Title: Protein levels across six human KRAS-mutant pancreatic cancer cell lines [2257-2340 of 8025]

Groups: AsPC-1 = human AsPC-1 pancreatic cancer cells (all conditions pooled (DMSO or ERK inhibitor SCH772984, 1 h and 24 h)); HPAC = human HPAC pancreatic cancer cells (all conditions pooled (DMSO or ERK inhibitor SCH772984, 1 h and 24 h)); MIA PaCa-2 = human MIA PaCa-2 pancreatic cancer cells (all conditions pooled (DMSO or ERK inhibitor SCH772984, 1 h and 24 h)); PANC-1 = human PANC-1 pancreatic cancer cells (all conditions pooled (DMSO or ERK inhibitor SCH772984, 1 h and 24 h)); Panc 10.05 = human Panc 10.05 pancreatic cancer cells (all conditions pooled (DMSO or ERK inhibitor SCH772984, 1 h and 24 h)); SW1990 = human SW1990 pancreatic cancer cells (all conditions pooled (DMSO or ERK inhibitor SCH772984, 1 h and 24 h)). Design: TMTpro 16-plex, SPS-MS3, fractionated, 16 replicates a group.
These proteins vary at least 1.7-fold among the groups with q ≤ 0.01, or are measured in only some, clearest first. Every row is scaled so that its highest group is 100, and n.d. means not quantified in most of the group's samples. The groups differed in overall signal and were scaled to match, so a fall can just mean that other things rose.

Solute carrier family 23 member 2 (SLC23A2): AsPC-1 = 78, HPAC = 8, MIA PaCa-2 = 44, PANC-1 = 12, Panc 10.05 = 56, SW1990 = 100; Mitotic checkpoint serine/threonine-protein kinase BUB1 (BUB1): AsPC-1 = 8, HPAC = 21, MIA PaCa-2 = 87, PANC-1 = 100, Panc 10.05 = 90, SW1990 = 54; Cyclic AMP-dependent transcription factor ATF-6 beta (ATF6B): AsPC-1 = n.d., HPAC = n.d., MIA PaCa-2 = 8, PANC-1 = 52, Panc 10.05 = 8, SW1990 = 100; Guanine nucleotide-binding protein G(I)/G(S)/G(O) subunit gamma-4 (GNG4): AsPC-1 = 100, HPAC = n.d., MIA PaCa-2 = n.d., PANC-1 = n.d., Panc 10.05 = n.d., SW1990 = 8; 6-phosphofructo-2-kinase/fructose-2,6-bisphosphatase 3 (PFKFB3): AsPC-1 = 46, HPAC = 30, MIA PaCa-2 = 8, PANC-1 = 17, Panc 10.05 = n.d., SW1990 = 100; Cytoplasmic dynein 2 heavy chain 1 (DYNC2H1): AsPC-1 = 27, HPAC = 16, MIA PaCa-2 = 53, PANC-1 = 100, Panc 10.05 = 12, SW1990 = 8; Mitoguardin 1 (MIGA1): AsPC-1 = 100, HPAC = n.d., MIA PaCa-2 = n.d., PANC-1 = 36, Panc 10.05 = 8, SW1990 = n.d.; Kinesin-like protein KIF18A (KIF18A): AsPC-1 = 8, HPAC = 37, MIA PaCa-2 = 100, PANC-1 = 43, Panc 10.05 = 11, SW1990 = 32; Lipoamide acyltransferase component of branched-chain alpha-keto acid dehydrogenase complex, mitochondrial (DBT): AsPC-1 = 36, HPAC = 70, MIA PaCa-2 = 42, PANC-1 = 8, Panc 10.05 = 100, SW1990 = 10; E3 ubiquitin-protein ligase RNF138 (RNF138): AsPC-1 = n.d., HPAC = n.d., MIA PaCa-2 = 100, PANC-1 = 37, Panc 10.05 = 8, SW1990 = n.d.; Sex comb on midleg-like protein 2 (SCML2): AsPC-1 = n.d., HPAC = 34, MIA PaCa-2 = 100, PANC-1 = 51, Panc 10.05 = 13, SW1990 = 8; Neurobeachin (NBEA): AsPC-1 = 8, HPAC = n.d., MIA PaCa-2 = 100, PANC-1 = n.d., Panc 10.05 = 14, SW1990 = 13; CCAAT/enhancer-binding protein beta (CEBPB): AsPC-1 = 87, HPAC = 22, MIA PaCa-2 = 8, PANC-1 = 15, Panc 10.05 = 23, SW1990 = 100; Zinc finger protein 668 (ZNF668): AsPC-1 = 8, HPAC = 100, MIA PaCa-2 = 68, PANC-1 = 48, Panc 10.05 = 13, SW1990 = 78; Annexin A8-like protein 1 (ANXA8L1): AsPC-1 = n.d., HPAC = 3, MIA PaCa-2 = n.d., PANC-1 = n.d., Panc 10.05 = n.d., SW1990 = 100.
Torsin-1A (TOR1A): AsPC-1 = 50, HPAC = 48, MIA PaCa-2 = 100, PANC-1 = 83, Panc 10.05 = 8, SW1990 = 34; Transcription initiation factor TFIID subunit 5 (TAF5): AsPC-1 = 8, HPAC = 27, MIA PaCa-2 = 100, PANC-1 = 55, Panc 10.05 = 15, SW1990 = 32; Coiled-coil domain-containing protein R3HCC1L (R3HCC1L): AsPC-1 = 9, HPAC = 100, MIA PaCa-2 = n.d., PANC-1 = 66, Panc 10.05 = n.d., SW1990 = 8; MTOR-associated protein MEAK7 (MEAK7): AsPC-1 = 39, HPAC = 35, MIA PaCa-2 = 18, PANC-1 = 8, Panc 10.05 = 90, SW1990 = 100; Torsin-1B (TOR1B): AsPC-1 = 72, HPAC = 72, MIA PaCa-2 = 85, PANC-1 = 100, Panc 10.05 = 15, SW1990 = 8; Bax inhibitor 1 (TMBIM6): AsPC-1 = 22, HPAC = 100, MIA PaCa-2 = 8, PANC-1 = 9, Panc 10.05 = 46, SW1990 = n.d.; Nuclear exosome regulator NRDE2 (NRDE2): AsPC-1 = 8, HPAC = 71, MIA PaCa-2 = 47, PANC-1 = 9, Panc 10.05 = n.d., SW1990 = 100; Ubiquitin-like protein ISG15 (ISG15): AsPC-1 = 12, HPAC = 100, MIA PaCa-2 = 9, PANC-1 = 8, Panc 10.05 = 25, SW1990 = 50; ATP synthase peripheral stalk subunit F6, mitochondrial (ATP5PF): AsPC-1 = 88, HPAC = 100, MIA PaCa-2 = 8, PANC-1 = 18, Panc 10.05 = 8, SW1990 = 23; Protocadherin Fat 1 (FAT1): AsPC-1 = 100, HPAC = 68, MIA PaCa-2 = 8, PANC-1 = 51, Panc 10.05 = 19, SW1990 = 23; Uncharacterized protein C15orf39 (C15orf39): AsPC-1 = n.d., HPAC = 12, MIA PaCa-2 = n.d., PANC-1 = n.d., Panc 10.05 = 100, SW1990 = 8; Histone deacetylase 9 (HDAC9): AsPC-1 = 100, HPAC = 17, MIA PaCa-2 = 9, PANC-1 = n.d., Panc 10.05 = 19, SW1990 = 8; Phosphatidate phosphatase LPIN1 (LPIN1): AsPC-1 = 20, HPAC = 8, MIA PaCa-2 = 100, PANC-1 = 47, Panc 10.05 = 16, SW1990 = 22; Ribosyldihydronicotinamide dehydrogenase [quinone] (NQO2): AsPC-1 = 8, HPAC = 10, MIA PaCa-2 = 100, PANC-1 = 52, Panc 10.05 = 15, SW1990 = 17; Rho-related GTP-binding protein RhoF (RHOF): AsPC-1 = 64, HPAC = 29, MIA PaCa-2 = 8, PANC-1 = 15, Panc 10.05 = 100, SW1990 = 8.
POU domain, class 2, transcription factor 1 (POU2F1): AsPC-1 = 44, HPAC = 27, MIA PaCa-2 = 14, PANC-1 = 8, Panc 10.05 = 100, SW1990 = 26; Catechol O-methyltransferase domain-containing protein 1 (COMTD1): AsPC-1 = 94, HPAC = 17, MIA PaCa-2 = 21, PANC-1 = 8, Panc 10.05 = 50, SW1990 = 100; Deoxyribonuclease-1-like 1 (DNASE1L1): AsPC-1 = 100, HPAC = n.d., MIA PaCa-2 = n.d., PANC-1 = 8, Panc 10.05 = n.d., SW1990 = 72; Ubiquitin carboxyl-terminal hydrolase 48 (USP48): AsPC-1 = 10, HPAC = 99, MIA PaCa-2 = 69, PANC-1 = 100, Panc 10.05 = 8, SW1990 = 47; FH1/FH2 domain-containing protein 1 (FHOD1): AsPC-1 = 8, HPAC = 23, MIA PaCa-2 = 51, PANC-1 = 37, Panc 10.05 = 100, SW1990 = 72; N-alpha-acetyltransferase 16, NatA auxiliary subunit (NAA16): AsPC-1 = 77, HPAC = 75, MIA PaCa-2 = 100, PANC-1 = 67, Panc 10.05 = 8, SW1990 = 39; Large ribosomal subunit protein bL17m (MRPL17): AsPC-1 = 43, HPAC = 8, MIA PaCa-2 = 14, PANC-1 = 100, Panc 10.05 = 70, SW1990 = 98; PRKR-interacting protein 1 (PRKRIP1): AsPC-1 = 53, HPAC = 100, MIA PaCa-2 = 76, PANC-1 = 8, Panc 10.05 = 11, SW1990 = 49; Large ribosomal subunit protein bL12m (MRPL12): AsPC-1 = 8, HPAC = 18, MIA PaCa-2 = 25, PANC-1 = 19, Panc 10.05 = 34, SW1990 = 100; Mixed lineage kinase domain-like protein (MLKL): AsPC-1 = 100, HPAC = 25, MIA PaCa-2 = 16, PANC-1 = 8, Panc 10.05 = 59, SW1990 = 88; Lysophosphatidic acid receptor 1 (LPAR1): AsPC-1 = n.d., HPAC = 6, MIA PaCa-2 = n.d., PANC-1 = n.d., Panc 10.05 = n.d., SW1990 = 100; Alanine aminotransferase 2 (GPT2): AsPC-1 = 22, HPAC = 39, MIA PaCa-2 = 84, PANC-1 = 8, Panc 10.05 = 55, SW1990 = 100; Metal transporter CNNM4 (CNNM4): AsPC-1 = 100, HPAC = 51, MIA PaCa-2 = 60, PANC-1 = 31, Panc 10.05 = 14, SW1990 = 8; Sigma intracellular receptor 2 (TMEM97): AsPC-1 = 8, HPAC = 60, MIA PaCa-2 = 94, PANC-1 = 12, Panc 10.05 = 100, SW1990 = 35; Membrane-associated phosphatidylinositol transfer protein 1 (PITPNM1): AsPC-1 = 97, HPAC = 45, MIA PaCa-2 = 34, PANC-1 = 8, Panc 10.05 = n.d., SW1990 = 100.
Krueppel-like factor 5 (KLF5): AsPC-1 = 73, HPAC = 100, MIA PaCa-2 = n.d., PANC-1 = n.d., Panc 10.05 = 8, SW1990 = 20; Fizzy-related protein homolog (FZR1): AsPC-1 = 12, HPAC = n.d., MIA PaCa-2 = 100, PANC-1 = 26, Panc 10.05 = 8, SW1990 = 42; BET1-like protein (BET1L): AsPC-1 = 100, HPAC = 8, MIA PaCa-2 = 9, PANC-1 = 71, Panc 10.05 = n.d., SW1990 = 43; 5'-3' exonuclease PLD3 (PLD3): AsPC-1 = 18, HPAC = 100, MIA PaCa-2 = 48, PANC-1 = 8, Panc 10.05 = 67, SW1990 = 48; SH3 domain-binding protein 2 (SH3BP2): AsPC-1 = 100, HPAC = 10, MIA PaCa-2 = n.d., PANC-1 = 8, Panc 10.05 = n.d., SW1990 = 47; 6-pyruvoyl tetrahydrobiopterin synthase (PTS): AsPC-1 = n.d., HPAC = 18, MIA PaCa-2 = 8, PANC-1 = 16, Panc 10.05 = 88, SW1990 = 100; RING finger and CHY zinc finger domain-containing protein 1 (RCHY1): AsPC-1 = 8, HPAC = 50, MIA PaCa-2 = n.d., PANC-1 = 42, Panc 10.05 = 12, SW1990 = 100; Cell division cycle-associated protein 3 (CDCA3): AsPC-1 = 8, HPAC = 34, MIA PaCa-2 = 24, PANC-1 = 19, Panc 10.05 = 16, SW1990 = 100; Protein bicaudal D homolog 2 (BICD2): AsPC-1 = 8, HPAC = 43, MIA PaCa-2 = 100, PANC-1 = 42, Panc 10.05 = 12, SW1990 = 59; Phosphoserine phosphatase (PSPH): AsPC-1 = 11, HPAC = 8, MIA PaCa-2 = 27, PANC-1 = 100, Panc 10.05 = 24, SW1990 = 13; Nuclear envelope phosphatase-regulatory subunit 1 (CNEP1R1): AsPC-1 = 10, HPAC = n.d., MIA PaCa-2 = 19, PANC-1 = 100, Panc 10.05 = 8, SW1990 = 47; G-protein coupled receptor-associated protein LMBRD2 (LMBRD2): AsPC-1 = 99, HPAC = 66, MIA PaCa-2 = 100, PANC-1 = 9, Panc 10.05 = 8, SW1990 = 10; D-glutamate cyclase, mitochondrial (DGLUCY): AsPC-1 = 100, HPAC = 9, MIA PaCa-2 = 8, PANC-1 = n.d., Panc 10.05 = 46, SW1990 = 55; Multivesicular body subunit 12A (MVB12A): AsPC-1 = 21, HPAC = 8, MIA PaCa-2 = 14, PANC-1 = 26, Panc 10.05 = 38, SW1990 = 100; NF-kappa-B inhibitor-interacting Ras-like protein 2 (NKIRAS2): AsPC-1 = 100, HPAC = 92, MIA PaCa-2 = 57, PANC-1 = 23, Panc 10.05 = 8, SW1990 = 45.
Acyl-coenzyme A thioesterase THEM4 (THEM4): AsPC-1 = 66, HPAC = 100, MIA PaCa-2 = 55, PANC-1 = 57, Panc 10.05 = n.d., SW1990 = 8; Mismatch repair endonuclease PMS2 (PMS2): AsPC-1 = 18, HPAC = 8, MIA PaCa-2 = 38, PANC-1 = 100, Panc 10.05 = 16, SW1990 = 56; Mitochondrial nucleoid-associated protein 1 (MTNAP1): AsPC-1 = n.d., HPAC = n.d., MIA PaCa-2 = 9, PANC-1 = 76, Panc 10.05 = 8, SW1990 = 100; [Pyruvate dehydrogenase [acetyl-transferring]]-phosphatase 1, mitochondrial (PDP1): AsPC-1 = 38, HPAC = 15, MIA PaCa-2 = 31, PANC-1 = 8, Panc 10.05 = 100, SW1990 = 68; Semaphorin-4C (SEMA4C): AsPC-1 = n.d., HPAC = 8, MIA PaCa-2 = n.d., PANC-1 = 32, Panc 10.05 = n.d., SW1990 = 100; Intraflagellar transport protein 88 homolog (IFT88): AsPC-1 = 8, HPAC = n.d., MIA PaCa-2 = 77, PANC-1 = 10, Panc 10.05 = 38, SW1990 = 100; 7-dehydrocholesterol reductase (DHCR7): AsPC-1 = 12, HPAC = 100, MIA PaCa-2 = 14, PANC-1 = 83, Panc 10.05 = 88, SW1990 = 8; EH domain-containing protein 3 (EHD3): AsPC-1 = n.d., HPAC = 8, MIA PaCa-2 = n.d., PANC-1 = 11, Panc 10.05 = n.d., SW1990 = 100; Nuclear autoantigen Sp-100 (SP100): AsPC-1 = 57, HPAC = 47, MIA PaCa-2 = 17, PANC-1 = 8, Panc 10.05 = 100, SW1990 = 87; Oncostatin-M-specific receptor subunit beta (OSMR): AsPC-1 = 18, HPAC = 76, MIA PaCa-2 = 8, PANC-1 = 42, Panc 10.05 = 100, SW1990 = n.d.; ATP-binding cassette sub-family B member 6 (ABCB6): AsPC-1 = 8, HPAC = 64, MIA PaCa-2 = n.d., PANC-1 = 96, Panc 10.05 = n.d., SW1990 = 100; Polypeptide N-acetylgalactosaminyltransferase 10 (GALNT10): AsPC-1 = n.d., HPAC = 66, MIA PaCa-2 = n.d., PANC-1 = 100, Panc 10.05 = 8, SW1990 = 32; Glutathione peroxidase 1 (GPX1): AsPC-1 = 23, HPAC = 100, MIA PaCa-2 = 8, PANC-1 = 10, Panc 10.05 = 14, SW1990 = 86; Transmembrane protein 106B (TMEM106B): AsPC-1 = 100, HPAC = 51, MIA PaCa-2 = 27, PANC-1 = 53, Panc 10.05 = 25, SW1990 = 8; Arf-GAP domain and FG repeat-containing protein 2 (AGFG2): AsPC-1 = 44, HPAC = 69, MIA PaCa-2 = 8, PANC-1 = 30, Panc 10.05 = 100, SW1990 = 10.
Outer dense fiber protein 2 (ODF2): AsPC-1 = n.d., HPAC = 8, MIA PaCa-2 = 100, PANC-1 = n.d., Panc 10.05 = 46, SW1990 = 40; Rho GTPase-activating protein 23 (ARHGAP23): AsPC-1 = 43, HPAC = 94, MIA PaCa-2 = n.d., PANC-1 = n.d., Panc 10.05 = 8, SW1990 = 100; Protein DOP1B (DOP1B): AsPC-1 = 8, HPAC = n.d., MIA PaCa-2 = 75, PANC-1 = 100, Panc 10.05 = 19, SW1990 = 14; Kelch repeat and BTB domain-containing protein 6 (KBTBD6): AsPC-1 = 8, HPAC = n.d., MIA PaCa-2 = 100, PANC-1 = n.d., Panc 10.05 = n.d., SW1990 = 67; Zinc finger protein 512 (ZNF512): AsPC-1 = n.d., HPAC = 94, MIA PaCa-2 = 100, PANC-1 = 42, Panc 10.05 = 43, SW1990 = 8; Ataxin-3 (ATXN3): AsPC-1 = 10, HPAC = 100, MIA PaCa-2 = 16, PANC-1 = 16, Panc 10.05 = 8, SW1990 = 59; Cytosolic iron-sulfur assembly component 2A (CIAO2A): AsPC-1 = 38, HPAC = 8, MIA PaCa-2 = n.d., PANC-1 = 23, Panc 10.05 = 100, SW1990 = 17; E3 ubiquitin-protein ligase Jade-2 (JADE2): AsPC-1 = 26, HPAC = 64, MIA PaCa-2 = 35, PANC-1 = 8, Panc 10.05 = 100, SW1990 = 25; Zinc finger TRAF-type-containing protein 1 (ZFTRAF1): AsPC-1 = 60, HPAC = 38, MIA PaCa-2 = 73, PANC-1 = 8, Panc 10.05 = 100, SW1990 = 30.